Protein dynamics in mouse gastruloids from stem cells to 120 hours (rows 1–456 of 913)

Gastruloids are aggregates of a few hundred mouse embryonic stem cells that, after a pulse of the Wnt activator CHIR99021 at 48 hours, elongate and form tissues of all three germ layers, modelling gastrulation. This time course sampled the starting stem cells at 0 h, which were grown on gelatin in serum with LIF, and whole gastruloids at 48, 72, 96 and 120 hours.

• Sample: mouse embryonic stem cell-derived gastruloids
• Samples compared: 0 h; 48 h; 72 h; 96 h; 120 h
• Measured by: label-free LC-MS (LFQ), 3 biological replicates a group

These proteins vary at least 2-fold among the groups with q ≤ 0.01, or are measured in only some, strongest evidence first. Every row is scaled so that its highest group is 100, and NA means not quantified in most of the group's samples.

gene name,protein,0 h,48 h,72 h,96 h,120 h
Sfn,14-3-3 protein sigma,100,6,3,1,1
Ahnak,AHNAK nucleoprotein,100,<1,<1,<1,<1
Hspb1,Heat shock protein beta-1,100,28,7,3,3
Krt8,"Keratin, type II cytoskeletal 8",100,9,6,23,18
Mvp,Major vault protein,100,70,13,2,NA
Gbp2,Guanylate-binding protein 2,100,16,4,2,NA
L1td1,LINE-1 type transposase domain-containing protein 1,100,90,46,23,8
Tagln,Transgelin,100,1,1,2,1
Krt18,"Keratin, type I cytoskeletal 18",100,11,6,29,23
Ncam1,Neural cell adhesion molecule 1,2,3,5,34,100
Lhpp,Phospholysine phosphohistidine inorganic pyrophosphate phosphatase,5,20,81,100,92
Dnmt3b,DNA (cytosine-5)-methyltransferase 3B,22,100,55,21,7
Alox15,Polyunsaturated fatty acid lipoxygenase ALOX15,23,7,35,100,30
Lrp2,Low-density lipoprotein receptor-related protein 2,100,74,14,6,8
Fn1,Fibronectin,9,3,18,87,100
Pou5f1,"POU domain, class 5, transcription factor 1",80,100,94,45,5
Crabp2,Cellular retinoic acid-binding protein 2,4,15,12,23,100
Macroh2a2,Core histone macro-H2A.2,11,11,24,59,100
Itga3,Integrin alpha-3,100,8,3,5,4
Enpp3,Ectonucleotide pyrophosphatase/phosphodiesterase family member 3,37,100,28,11,6
Gbp1,Guanylate-binding protein 1,100,13,2,2,6
Fbn2,Fibrillin-2,NA,2,NA,3,100
Myo1c,Unconventional myosin-Ic,100,29,15,8,9
Lmna,Prelamin-A/C,100,18,5,7,3
Crabp1,Cellular retinoic acid-binding protein 1,9,4,3,18,100
Prtg,Protogenin,NA,4,36,76,100
Flnb,Filamin-B,100,22,16,20,19
H1-0,Histone H1.0,20,11,33,87,100
Utf1,Undifferentiated embryonic cell transcription factor 1,72,100,29,13,7
Myo10,Unconventional myosin-X,23,100,41,13,6
Tdh,"L-threonine 3-dehydrogenase, mitochondrial",100,50,38,21,12
Cbr3,Carbonyl reductase [NADPH] 3,30,100,56,30,13
Rex2,Reduced expression 2,100,50,30,13,3
Dnmt3l,DNA (cytosine-5)-methyltransferase 3-like,93,100,28,16,6
Frem2,FRAS1-related extracellular matrix protein 2,NA,6,65,82,100
Hmga2,High mobility group protein HMGI-C,14,6,9,70,100
Ass1,Argininosuccinate synthase,100,26,31,27,13
Abcb1b/Abcb1a,ATP-dependent translocase ABCB1,100,60,67,33,10
Gbp3,Guanylate-binding protein 3,100,13,4,NA,NA
Llgl2,LLGL scribble cell polarity complex component 2,100,21,7,20,17
Bcam,Basal cell adhesion molecule,100,3,NA,3,2
Dpysl2,Dihydropyrimidinase-related protein 2,15,25,36,60,100
Slc2a3,"Solute carrier family 2, facilitated glucose transporter member 3",100,21,11,62,62
Krt19,"Keratin, type I cytoskeletal 19",100,12,11,7,7
Vcan,Versican core protein,NA,6,11,42,100
Capg,Macrophage-capping protein,100,61,47,30,13
Krt7,"Keratin, type II cytoskeletal 7",100,7,NA,NA,6
Pycard,Apoptosis-associated speck-like protein containing a CARD,100,66,59,34,14
Zfp57,Zinc finger protein 57,100,17,8,10,10
Rbp1,Retinol-binding protein 1,7,17,60,100,74
Peg10,Retrotransposon-derived protein PEG10,100,23,14,22,15
Pfkp,"ATP-dependent 6-phosphofructokinase, platelet type",100,43,16,14,13
Anxa1,Annexin A1,100,8,NA,NA,NA
Dpysl4,Dihydropyrimidinase-related protein 4,10,16,36,67,100
Fabp3,"Fatty acid-binding protein, heart",100,21,14,11,7
Pyst3,Dual specificity protein phosphatase,100,15,11,25,24
Serpinh1,Serpin H1,29,16,40,77,100
Rbpms2,RNA-binding protein with multiple splicing 2,57,100,69,31,16
Hspg2,Basement membrane-specific heparan sulfate proteoglycan core protein,100,5,14,44,75
Nfatc2ip,NFATC2-interacting protein,100,38,23,14,21
Cnn2,Calponin-2,100,28,26,18,16
Anln,Anillin,100,35,19,21,17
Tuba3a,Tubulin alpha-3 chain,100,62,21,14,16
Nqo1,NAD(P)H dehydrogenase [quinone] 1,37,100,58,27,16
Tpm1,"Tropomyosin 1, alpha",100,14,11,17,16
Jup,Junction plakoglobin,100,40,28,21,14
Macroh2a1,Core histone macro-H2A.1,32,14,29,58,100
Nsd2,Histone-lysine N-methyltransferase NSD2,6,14,40,58,100
Plec,Plectin,100,40,28,29,24
Gsn,Gelsolin,100,11,9,2,8
Shroom2,Protein Shroom2,100,62,37,33,12
Vil1,Villin-1,12,91,87,100,85
Anxa3,Annexin A3,100,13,17,28,32
Mdk,Midkine,NA,13,18,49,100
Slc7a3,Cationic amino acid transporter 3,50,100,22,13,NA
Hmgb3,High mobility group protein B3,16,30,60,77,100
Hp1bp3,Heterochromatin protein 1-binding protein 3,13,17,28,45,100
Anxa2,Annexin A2,100,26,10,9,10
Pim2,Serine/threonine-protein kinase pim-2,15,100,58,16,NA
Usp26,Ubiquitin carboxyl-terminal hydrolase 26,100,67,46,30,11
Msi1,RNA-binding protein Musashi homolog 1,11,24,42,64,100
Cdh2,Cadherin-2,NA,10,21,53,100
Eras,GTPase ERas,75,100,42,41,15
Stat3,Signal transducer and activator of transcription 3,100,28,25,22,18
Pbx1,Pre-B-cell leukemia transcription factor 1,NA,10,21,40,100
Cbx2,Chromobox protein homolog 2,15,35,46,84,100
Pkp2,Plakophilin-2,100,57,26,18,10
Ca3,Carbonic anhydrase 3,19,30,54,88,100
Mcam,Cell surface glycoprotein MUC18,100,43,9,NA,NA
Myo1e,Unconventional myosin-Ie,100,49,38,23,18
Myof,Myoferlin,100,13,NA,NA,NA
Sord,Sorbitol dehydrogenase,100,71,62,40,20
Dpysl5,Dihydropyrimidinase-related protein 5,24,22,43,82,100
Plcd1,"1-phosphatidylinositol 4,5-bisphosphate phosphodiesterase delta-1",52,100,34,13,16
Arid3b,AT-rich interactive domain-containing protein 3B,21,27,57,90,100
Crip1,Cysteine-rich protein 1,100,61,33,10,7
Plekhf2,Pleckstrin homology domain-containing family F member 2,100,38,38,30,20
Oat,"Ornithine aminotransferase, mitochondrial",17,39,83,100,57
Myo18a,Unconventional myosin-XVIIIa,100,10,14,8,19
Ckb,Creatine kinase B-type,100,27,18,16,17
Cdh1,Cadherin-1,67,100,62,45,18
Csrp1,Cysteine and glycine-rich protein 1,100,20,12,24,24
Mov10,Putative helicase MOV-10,100,48,23,26,26
Tfe3,Transcription factor E3,57,100,57,35,22
Atp1b1,Sodium/potassium-transporting ATPase subunit beta-1,100,75,48,35,20
Hoxb9,Homeobox protein Hox-B9,NA,10,NA,31,100
Klhl13,Kelch-like protein 13,100,45,20,14,30
Tcaf1,TRPM8 channel-associated factor 1,64,22,66,100,98
Znf22,Zinc finger protein 22,8,14,38,46,100
Mrc2,C-type mannose receptor 2,6,NA,40,40,100
Znf516,Zinc finger protein 516,29,14,14,40,100
Ajuba,LIM domain-containing protein ajuba,100,35,25,17,20
Sort1,Sortilin,18,89,100,79,75
Pawr,PRKC apoptosis WT1 regulator protein,100,36,17,17,19
Trim25,E3 ubiquitin/ISG15 ligase TRIM25,100,95,54,46,27
Rbmx,"RNA-binding motif protein, X chromosome",10,23,52,100,85
Akap12,A-kinase anchor protein 12,100,66,37,33,19
Tet1,Methylcytosine dioxygenase TET1,100,58,37,26,14
H1f10,"H1 histone family, member X",22,22,43,86,100
Gclm,Glutamate--cysteine ligase regulatory subunit,52,100,48,27,15
Irgm1,Interferon-gamma-inducible GTPase Ifggd3 protein,100,59,20,12,NA
Gpc6,Glypican-6,NA,16,38,98,100
Vrtn,Vertnin,16,59,100,60,16
Epcam,Epithelial cell adhesion molecule,59,100,44,30,13
Blvrb,Flavin reductase (NADPH),42,100,59,39,18
Map7,Ensconsin,100,20,10,NA,NA
Grsf1,G-rich sequence factor 1,29,21,39,100,63
Msi2,RNA-binding protein Musashi homolog 2,26,32,31,68,100
P4ha1,Prolyl 4-hydroxylase subunit alpha-1,56,24,26,60,100
Sgo2a,Shugoshin 2A,100,33,17,20,21
Cgn,Cingulin,100,48,28,32,23
Ca2,Carbonic anhydrase 2,100,51,44,38,22
Pdlim1,PDZ and LIM domain protein 1,100,90,57,36,27
Dppa4,Developmental pluripotency-associated protein 4,100,72,13,12,NA
Usp28,Ubiquitin carboxyl-terminal hydrolase 28,93,100,38,28,31
Igf2bp3,Insulin-like growth factor 2 mRNA-binding protein 3,30,43,58,71,100
Flot1,Flotillin-1,100,16,15,27,37
Crym,Ketimine reductase mu-crystallin,100,31,42,15,NA
Sh3pxd2b,SH3 and PX domain-containing protein 2B,32,19,39,83,100
Ephx1,Epoxide hydrolase 1,100,35,24,16,NA
Mtcl1,Microtubule cross-linking factor 1,71,100,73,52,12
Pml,Protein PML,85,100,44,32,27
Dnmt3a,DNA (cytosine-5)-methyltransferase 3A,37,100,66,43,25
Slc2a1,"Solute carrier family 2, facilitated glucose transporter member 1",64,93,22,69,100
Bst2,Bone marrow stromal antigen 2,85,100,36,19,NA
Ptbp2,Polypyrimidine tract-binding protein 2,24,62,92,90,100
Zscan10,Zinc finger and SCAN domain-containing protein 10,100,89,77,50,21
Stx3,Syntaxin-3,100,92,83,58,20
Rbm3,RNA-binding protein 3,23,55,68,100,92
Fabp7,"Fatty acid-binding protein, brain",NA,18,40,100,74
Tasor,Protein TASOR,100,85,47,44,20
Ostf1,Osteoclast-stimulating factor 1,100,80,50,37,23
Rif1,Telomere-associated protein RIF1,100,78,59,42,34
Lad1,Ladinin-1,100,27,NA,17,NA
Lmo7,LIM domain only 7,100,28,29,15,NA
Rhox5,Homeobox protein Rhox5,100,95,40,24,22
Esrp1,Epithelial splicing regulatory protein 1,63,100,60,51,20
Lasp1,LIM and SH3 domain protein 1,100,30,22,25,20
Tst,Thiosulfate sulfurtransferase,100,31,19,18,18
Pmm1,Phosphomannomutase 1,100,92,52,43,28
Ak4,"Adenylate kinase 4, mitochondrial",100,40,25,36,65
Cth,Cystathionine gamma-lyase,100,54,38,29,22
Mex3a,Mex3 RNA binding family member A,22,26,49,59,100
Impa2,Inositol monophosphatase 2,100,86,51,36,27
Tagln2,Transgelin-2,100,39,35,50,44
Arid1b,AT-rich interactive domain-containing protein 1B,23,58,72,100,82
Hspa1a/Hspa1b,Heat shock 70 kDa protein 1A,100,39,28,20,24
Apobec3,DNA dC->dU-editing enzyme APOBEC-3,100,66,40,25,18
Fth1,Ferritin heavy chain,25,100,48,45,40
Gcna,Germ cell nuclear acidic protein,100,48,18,33,17
Eml1,Echinoderm microtubule-associated protein-like 1,NA,18,20,47,100
Igfbp2,Insulin-like growth factor-binding protein 2,61,100,54,32,17
Thy1,Thy-1 membrane glycoprotein,52,100,79,54,23
Acat2,"Acetyl-CoA acetyltransferase, cytosolic",33,61,84,99,100
Zic2,Zinc finger protein ZIC 2,25,100,98,45,24
Lama1,Laminin subunit alpha-1,100,65,26,47,89
Lgals1,Galectin-1,100,32,69,38,28
Baz1a,Bromodomain adjacent to zinc finger domain protein 1A,100,16,21,33,35
Lrp1,Prolow-density lipoprotein receptor-related protein 1,20,49,74,83,100
Glipr2,Golgi-associated plant pathogenesis-related protein 1,100,45,32,22,22
Upp1,Uridine phosphorylase 1,100,60,28,39,29
Rbpj,Recombining binding protein suppressor of hairless,100,45,29,27,35
Anxa5,Annexin A5,100,20,25,37,57
Dsg2,Desmoglein-2,100,29,21,19,NA
Ptgr1,Prostaglandin reductase 1,49,100,77,45,31
Mest,Mesoderm-specific transcript protein,19,41,21,36,100
Mixl1,Homeobox protein MIXL1,NA,NA,100,13,NA
Top2b,DNA topoisomerase 2-beta,28,29,54,78,100
Txlng,Gamma-taxilin,71,100,45,41,32
Znf385a,Zinc finger protein 385A,24,32,48,50,100
Plcg2,"1-phosphatidylinositol 4,5-bisphosphate phosphodiesterase gamma-2",64,100,64,47,31
Parp9,Protein mono-ADP-ribosyltransferase PARP9,100,48,16,12,NA
Nav2,Neuron navigator 2,19,100,22,NA,NA
Decr1,"2,4-dienoyl-CoA reductase [(3E)-enoyl-CoA-producing], mitochondrial",28,30,61,70,100
Fst,Follistatin,NA,10,100,22,NA
Zcchc3,Zinc finger CCHC domain-containing protein 3,31,55,77,92,100
Ifitm3,Interferon-induced transmembrane protein 3,100,56,20,18,23
Ina,Alpha-internexin,61,100,87,56,23
Dcaf4,DDB1- and CUL4-associated factor 4,59,100,38,21,22
Iqgap1,Ras GTPase-activating-like protein IQGAP1,70,100,71,46,36
Cul4b,Cullin-4B,100,59,46,48,36
Lima1,LIM domain and actin-binding protein 1,100,98,54,41,28
Glrx,Glutaredoxin-1,100,36,42,16,14
Myadm,Myeloid-associated differentiation marker,100,34,30,36,28
Helb,DNA helicase B,100,84,50,42,31
Tuba4a,Tubulin alpha-4A chain,100,97,71,47,27
Wdtc1,WD and tetratricopeptide repeats protein 1,100,55,26,27,19
Ska3,SKA complex subunit 3,100,81,48,36,27
Acot9/Acot10,"Acyl-coenzyme A thioesterase 9, mitochondrial",100,55,46,43,31
Suv39h1,Histone-lysine N-methyltransferase SUV39H1,25,45,48,66,100
Nid2,Nidogen-2,76,38,26,72,100
Anxa11,Annexin A11,100,76,47,51,35
Cfl2,Cofilin-2,40,32,47,66,100
Fzd2,Frizzled-2,20,31,38,69,100
Lpp,Lipoma-preferred partner homolog,100,27,35,72,79
Pxdn,Peroxidasin homolog,27,52,55,72,100
Eno3,Beta-enolase,100,42,37,25,100
Epha2,Ephrin type-A receptor 2,79,34,100,68,25
Bcat2,"Branched-chain-amino-acid aminotransferase, mitochondrial",75,100,58,42,33
Dnajc21,DnaJ homolog subfamily C member 21,100,87,39,32,33
Slc38a4,Sodium-coupled neutral amino acid transporter 4,100,17,NA,25,17
Pomp,Proteasome maturation protein,27,63,100,38,51
Flnc,Filamin-C,100,36,42,52,52
Sptbn2,Spectrin beta chain,100,33,35,19,17
Rbms1,"RNA-binding motif, single-stranded-interacting protein 1",66,24,43,66,100
Nmral1,NmrA-like family domain-containing protein 1,33,51,58,81,100
Golim4,Golgi integral membrane protein 4,34,25,36,85,100
Ckap2,Cytoskeleton-associated protein 2,100,66,33,34,37
Fads1,Acyl-CoA (8-3)-desaturase,29,57,65,76,100
Ccar2,Cell cycle and apoptosis regulator protein 2,35,43,54,66,100
Odc1,Ornithine decarboxylase,24,100,59,78,85
Oas1a,2'-5'-oligoadenylate synthase 1A,100,33,19,NA,17
Hmox1,Heme oxygenase 1,100,77,55,38,35
Zc3hav1l,Zinc finger CCCH-type antiviral protein 1-like,23,26,40,71,100
Meox1,Homeobox protein MOX-1,NA,NA,NA,26,100
Arid3a,AT-rich interactive domain-containing protein 3A,40,21,34,93,100
Ndn,Necdin,NA,14,23,35,100
Gtf2i,General transcription factor II-I,42,56,78,94,100
Gab1,GRB2-associated-binding protein 1,75,100,60,41,29
Cald1,Caldesmon 1,100,22,21,54,36
Epdr1,Mammalian ependymin-related protein 1,33,67,85,99,100
Selenoh,Selenoprotein H,35,89,82,100,96
Gdpd1,Lysophospholipase D GDPD1,27,25,48,67,100
Arxes2/Arxes1,Adipocyte-related X-chromosome expressed sequence 2,27,72,64,100,100
Abcc4,ATP-binding cassette sub-family C member 4,75,100,55,33,20
Npl,N-acetylneuraminate lyase,100,25,21,21,23
Sparc,SPARC,100,50,20,21,29
Gstm2,Glutathione S-transferase Mu 2,100,99,76,57,36
Slc4a7,Anion exchange protein,100,37,35,47,56
Niban2,Protein Niban 2,100,60,35,34,32
Fhl1,Four and a half LIM domains protein 1,62,33,32,55,100
Akr1e2,"1,5-anhydro-D-fructose reductase",24,38,67,66,100
AU018091,Expressed sequence AU018091,100,24,NA,NA,NA
Gtse1,G2 and S phase-expressed protein 1,100,83,56,47,38
Slc25a20,Mitochondrial carnitine/acylcarnitine carrier protein,100,60,39,37,35
Pfn2,Profilin-2,NA,20,37,48,100
Cep55,Centrosomal protein of 55 kDa,100,37,26,39,79
Skt,Sickle tail protein,100,77,37,41,35
Stim1,Stromal interaction molecule 1,94,70,100,58,28
Aco1,Cytoplasmic aconitate hydratase,62,37,51,73,100
Hspbap1,HSPB1-associated protein 1,100,72,48,41,33
Jarid2,Protein Jumonji,92,100,56,53,34
Vim,Vimentin,65,37,51,100,87
Rbmxl2,,100,82,39,28,21
Parva,Alpha-parvin,53,27,38,63,100
Slc16a3,Monocarboxylate transporter 4,100,92,34,34,31
Klhl22,Kelch-like protein 22,100,40,29,28,28
Prkar2a,cAMP-dependent protein kinase type II-alpha regulatory subunit,45,29,43,73,100
Hk1,Hexokinase-1,100,63,42,37,42
Mta3,Metastasis-associated protein MTA3,99,100,61,40,33
Tanc1,Protein TANC1,100,55,48,30,23
H3c2,Histone H3.2,36,58,72,83,100
Cyp51a1,Lanosterol 14-alpha demethylase,38,75,100,89,88
Ehd1,EH domain-containing protein 1,100,53,40,39,44
Anxa7,Annexin A7,100,92,78,60,39
Cd9,CD9 antigen,100,23,27,NA,NA
Rbpms,RNA-binding protein with multiple splicing,65,100,76,43,36
Tk1,"Thymidine kinase, cytosolic",65,30,41,61,100
Gca,Grancalcin,97,100,55,46,32
Ror2,Tyrosine-protein kinase transmembrane receptor ROR2,25,32,92,92,100
Cltb,Clathrin light chain B,100,25,31,32,NA
Ctnna2,Catenin alpha-2,100,23,NA,22,24
Csrp2,Cysteine and glycine-rich protein 2,100,53,27,43,48
Hmmr,Hyaluronan mediated motility receptor,100,47,33,38,37
Txnip,Thioredoxin-interacting protein,100,46,36,37,30
Lamc1,Laminin subunit gamma-1,100,54,29,45,54
Scml2,Scm polycomb group protein like 2,100,50,57,58,36
Gpc1,Glypican-1,NA,30,70,78,100
Rps6ka3,Ribosomal protein S6 kinase alpha-3,41,37,53,78,100
Crip2,Cysteine-rich protein 2,100,69,60,50,24
Clip1,CAP-Gly domain-containing linker protein 1,21,21,53,69,100
Prkar2b,cAMP-dependent protein kinase type II-beta regulatory subunit,32,34,66,98,100
Kdm4c,Lysine-specific demethylase 4C,100,58,35,37,24
Add1,Alpha-adducin,41,47,55,93,100
Crmp1,Dihydropyrimidinase-related protein 1,38,93,96,100,99
Lamp2,Lysosome-associated membrane glycoprotein 2,30,26,54,60,100
Smarca1,SWI/SNF-related matrix-associated actin-dependent regulator of chromatin subfamily A member 1,38,69,91,91,100
Ptk7,Inactive tyrosine-protein kinase 7,37,45,72,100,72
Palld,Palladin,77,33,43,80,100
Ccdc50,Coiled-coil domain-containing protein 50,25,37,38,81,100
Dbn1,Drebrin,33,50,66,89,100
Slc39a10,Zinc transporter ZIP10,30,100,76,72,60
Apoe,Apolipoprotein E,100,91,67,46,37
Pafah1b2,Platelet-activating factor acetylhydrolase IB subunit alpha2,23,31,41,73,100
Epb41,Protein 4.1,32,43,35,79,100
Ift22,Intraflagellar transport protein 22 homolog,28,40,56,71,100
Ca4,Carbonic anhydrase 4,100,60,38,46,37
Kif13b,Kinesin-like protein,100,73,42,32,41
Oxnad1,Oxidoreductase NAD-binding domain-containing protein 1,100,59,68,41,27
Scd2/Scd3,Stearoyl-CoA desaturase 2,36,25,100,88,36
Setx,Probable helicase senataxin,71,100,57,27,29
Sox2,Transcription factor SOX-2,100,62,26,51,82
Smtnl2,Smoothelin-like protein 2,100,48,NA,30,63
Map1a,Microtubule-associated protein 1A,47,100,68,49,29
Pbx2,Pre-B-cell leukemia transcription factor 2,NA,NA,19,30,100
Rab8b,Ras-related protein Rab-8B,35,28,35,86,100
Map2k6,Dual specificity mitogen-activated protein kinase kinase 6,44,39,43,69,100
Psme2,Proteasome activator complex subunit 2,100,82,56,60,39
Cycs,"Cytochrome c, somatic",100,43,36,56,79
Ranbp17,Ran-binding protein 17,100,57,33,32,39
Nr6a1,Nuclear receptor subfamily 6 group A member 1,NA,26,29,76,100
Cbs,Cystathionine beta-synthase,100,81,70,30,48
Dis3l2,DIS3-like exonuclease 2,34,24,44,65,100
Dmtn,Dematin,100,20,NA,NA,NA
Cdk4,Cyclin-dependent kinase 4,36,57,63,92,100
Calcoco1,Calcium-binding and coiled-coil domain-containing protein 1,44,100,36,29,34
Echdc1,Ethylmalonyl-CoA decarboxylase,NA,30,65,63,100
Gnpnat1,Glucosamine 6-phosphate N-acetyltransferase,100,66,50,40,35
Pgls,6-phosphogluconolactonase,34,51,62,79,100
Grb7,Growth factor receptor-bound protein 7,67,100,28,42,40
Pck2,"Phosphoenolpyruvate carboxykinase [GTP], mitochondrial",42,45,100,76,73
Fblim1,Filamin-binding LIM protein 1,100,45,30,46,24
Rbm4,RNA-binding protein 4,39,73,84,100,98
Acsl4,Long-chain-fatty-acid--CoA ligase 4,64,100,66,43,45
Ireb2,Iron-responsive element-binding protein 2,100,38,NA,53,31
Cemip2,Cell surface hyaluronidase,74,100,39,38,39
Igf2bp2,Insulin-like growth factor 2 mRNA-binding protein 2,45,54,40,68,100
Fads2,Acyl-CoA 6-desaturase,35,100,91,98,95
Eif4a2,Eukaryotic initiation factor 4A-II,100,36,29,31,34
Jade1,Protein Jade-1,100,72,62,42,39
Psat1,Phosphoserine aminotransferase,39,54,79,84,100
Actc1/Actg2/Acta2,"Actin, alpha cardiac muscle 1",100,36,38,60,53
Psme1,Proteasome activator complex subunit 1,100,69,53,50,42
Epb41l3,Band 4.1-like protein 3,25,38,57,100,93
Add3,Gamma-adducin,47,39,50,86,100
Ccdc117,Coiled-coil domain-containing protein 117,100,56,34,37,38
Carnmt1,Carnosine N-methyltransferase,100,81,57,46,41
Vat1,Synaptic vesicle membrane protein VAT-1 homolog,100,48,48,38,35
Aldh5a1,"Succinate-semialdehyde dehydrogenase, mitochondrial",66,39,62,100,90
Tsen34,tRNA-splicing endonuclease subunit Sen34,39,50,77,88,100
Rcn2,Reticulocalbin-2,38,27,35,62,100
Gng2,Guanine nucleotide-binding protein G(I)/G(S)/G(O) subunit gamma-2,100,90,56,39,43
Usp3,Ubiquitin carboxyl-terminal hydrolase 3,36,36,100,99,82
Slc44a1,Choline transporter-like protein 1,100,33,25,17,33
Slc27a2,Long-chain fatty acid transport protein 2,78,100,83,51,29
Znf326,DBIRD complex subunit ZNF326,40,69,80,98,100
Hook1,Protein Hook homolog 1,100,88,68,55,40
Srpra,Signal recognition particle receptor subunit alpha,100,54,48,38,39
Hsd17b11,Estradiol 17-beta-dehydrogenase 11,52,100,89,51,32
Tpd52,Tumor protein D52,100,96,55,43,42
Acadvl,"Very long-chain specific acyl-CoA dehydrogenase, mitochondrial",100,52,43,50,43
Uhrf1,E3 ubiquitin-protein ligase UHRF1,43,72,76,100,100
Tle4,Transducin-like enhancer protein 4,61,100,33,46,51
Capn1,Calpain-1 catalytic subunit,100,84,73,56,30
Fbxo15,F-box only protein 15,100,27,NA,NA,NA
Hsd17b7,3-keto-steroid reductase/17-beta-hydroxysteroid dehydrogenase 7,24,NA,52,100,94
Gulp1,PTB domain-containing engulfment adapter protein 1,30,28,47,73,100
Cisd2,CDGSH iron-sulfur domain-containing protein 2,33,53,70,71,100
Alg13,UDP-N-acetylglucosamine transferase subunit ALG13,93,100,67,41,26
Sh3bgrl,Adapter Sh3bgrl,38,62,100,79,89
Ccnb1,G2/mitotic-specific cyclin-B1,100,88,59,60,46
Ppt1,Palmitoyl-protein thioesterase 1,33,63,100,79,83
Cotl1,Coactosin-like protein,63,34,33,66,100
Fscn1,Fascin,48,52,66,83,100
Usp48,Ubiquitin carboxyl-terminal hydrolase 48,100,52,47,48,44
Eomes,Eomesodermin homolog,NA,29,100,30,NA
Pdcd4,Programmed cell death protein 4,53,46,54,83,100
Ube2s,Ubiquitin-conjugating enzyme E2 S,75,100,52,45,45
Ewsr1,RNA-binding protein EWS,41,70,73,95,100
Vwa5a,von Willebrand factor A domain-containing protein 5A,100,53,64,55,41
Nsdhl,"Sterol-4-alpha-carboxylate 3-dehydrogenase, decarboxylating",42,64,73,100,100
Wiz,Protein Wiz,39,46,60,71,100
Kctd15,BTB/POZ domain-containing protein KCTD15,32,NA,38,54,100
Plekha1,Pleckstrin homology domain-containing family A member 1,100,96,47,29,NA
Dhdh,"Trans-1,2-dihydrobenzene-1,2-diol dehydrogenase",33,79,100,72,54
Ttc39b,Tetratricopeptide repeat protein 39B,100,40,35,25,NA
Ctbp1,C-terminal-binding protein 1,38,48,61,69,100
Tab1,TGF-beta-activated kinase 1 and MAP3K7-binding protein 1,45,27,39,62,100
Pls1,Plastin-1,100,55,31,34,NA
Morc3,MORC family CW-type zinc finger protein 3,100,89,59,50,42
Prom1,Prominin-1,31,49,100,95,81
Rnf213,E3 ubiquitin-protein ligase RNF213,100,37,39,86,79
Bag2,BAG family molecular chaperone regulator 2,35,55,56,81,100
Gstt2,Glutathione S-transferase theta-2,52,100,88,57,35
Zc3h7b,Zinc finger CCCH type containing 7B,44,45,72,86,100
Kdm5b,Lysine-specific demethylase 5B,100,59,43,38,48
Gphn,Gephyrin,41,41,45,64,100
Psmb8,Proteasome subunit beta type-8,100,35,23,20,NA
Lin28b,Protein lin-28 homolog B,36,53,61,76,100
Rps6ka1,Ribosomal protein S6 kinase alpha-1,100,80,53,48,46
Plod1,"Procollagen-lysine,2-oxoglutarate 5-dioxygenase 1",62,24,49,60,100
Prune1,Exopolyphosphatase PRUNE1,100,83,51,45,48
Spty2d1,Protein SPT2 homolog,48,100,74,51,37
Slc25a4,ADP/ATP translocase 1,54,46,48,73,100
Mcrip1,Mapk-regulated corepressor-interacting protein 1,29,57,57,70,100
Gdap1l1,Ganglioside-induced differentiation-associated protein 1-like 1,37,95,100,50,37
G3bp2,Ras GTPase-activating protein-binding protein 2,67,100,56,45,36
Esrrb,Steroid hormone receptor ERR2,100,20,NA,NA,NA
Egfr,Epidermal growth factor receptor,100,27,28,45,NA
Actn1,Alpha-actinin-1,100,46,43,68,77
Adam10,Disintegrin and metalloproteinase domain-containing protein 10,33,36,52,59,100
Fbp1,"Fructose-1,6-bisphosphatase 1",NA,100,96,29,NA
Rpl37,Large ribosomal subunit protein eL37,31,40,100,70,48
Sall2,Sal-like protein 2,33,100,74,43,61
Pdzd4,PDZ domain-containing protein 4,30,100,NA,NA,NA
Anxa6,Annexin,100,77,49,57,49
Prdx4,Peroxiredoxin-4,41,80,79,92,100
Espl1,Separin,100,77,52,46,45
Nt5dc2,5'-nucleotidase domain containing 2,42,65,57,74,100
Dapk1,Death-associated protein kinase 1,35,56,100,66,36
Maged2,Melanoma-associated antigen D1,39,52,70,100,77
Me1,NADP-dependent malic enzyme,100,84,72,72,37
Idh2,"Isocitrate dehydrogenase [NADP], mitochondrial",66,39,66,70,100
Elmo2,Engulfment and cell motility protein 2,100,NA,32,52,72
Txnrd3,Thioredoxin reductase 3,NA,28,39,38,100
Hsd17b14,L-fucose dehydrogenase,100,32,NA,NA,NA
Gusb,Beta-glucuronidase,40,68,93,75,100
Rcbtb2,RCC1 and BTB domain-containing protein 2,34,64,62,77,100
Akt1,RAC-alpha serine/threonine-protein kinase,58,32,54,64,100
Atox1,Copper transport protein ATOX1,100,80,78,46,43
Ckmt1,"Creatine kinase U-type, mitochondrial",100,55,75,59,36
Smad1,Mothers against decapentaplegic homolog 1,20,19,100,NA,24
Ptn,Pleiotrophin,NA,NA,25,55,100
Sbno1,Protein strawberry notch homolog 1,100,75,59,51,45
Bclaf3,BCLAF1 and THRAP3 family member 3,100,55,30,45,38
Msra,Mitochondrial peptide methionine sulfoxide reductase,38,48,50,84,100
Bend3,BEN domain-containing protein 3,52,100,76,51,43
Chd7,Chromodomain-helicase-DNA-binding protein 7,45,65,78,94,100
Acsf2,"Medium-chain acyl-CoA ligase ACSF2, mitochondrial",100,50,45,70,81
Hsd17b10,3-hydroxyacyl-CoA dehydrogenase type-2,48,43,70,81,100
Ada,Adenosine deaminase,100,46,54,87,67
Gldc,"Glycine dehydrogenase (decarboxylating), mitochondrial",96,100,76,63,50
Kif1a,Kinesin-like protein KIF1A,100,99,89,60,47
Baz2a,Bromodomain adjacent to zinc finger domain protein 2A,100,75,60,52,48
Grpel2,"GrpE protein homolog 2, mitochondrial",100,32,35,27,37
Uso1,General vesicular transport factor p115,100,78,57,52,48
Aldh18a1,Delta-1-pyrroline-5-carboxylate synthase,51,49,75,80,100
Stmn2,Stathmin-2,100,69,56,41,NA
Mob1a,MOB kinase activator 1A,56,33,51,100,71
Igf2r,Cation-independent mannose-6-phosphate receptor,96,68,100,78,46
Naglu,Alpha-N-acetylglucosaminidase,NA,28,72,58,100
Znf106,Zinc finger protein 106,100,66,39,32,29
Rps4l,40S ribosomal protein S4,78,100,76,50,44
Alg2,"Alpha-1,3/1,6-mannosyltransferase ALG2",37,45,61,63,100
Cgnl1,Cingulin-like protein 1,32,100,32,37,43
Gpkow,G-patch domain and KOW motifs-containing protein,36,34,31,48,100

Pou5f1 (Oct4) stays high through 72 h and then declines to a small fraction of its peak by 120 h, while Dnmt3b peaks at 48 h. Vertnin, a regulator of vertebral number, peaks at 72 h. Ncam1, Crabp1, Crabp2 and fibrillin-2 rise steeply at 120 h as mesodermal and neural derivatives form. The stem-cell state is marked by high 14-3-3 sigma, Ahnak, transgelin and interferon-inducible GTPases (Gbp1, Gbp2); some of these may reflect the serum-based two-dimensional culture rather than pluripotency itself.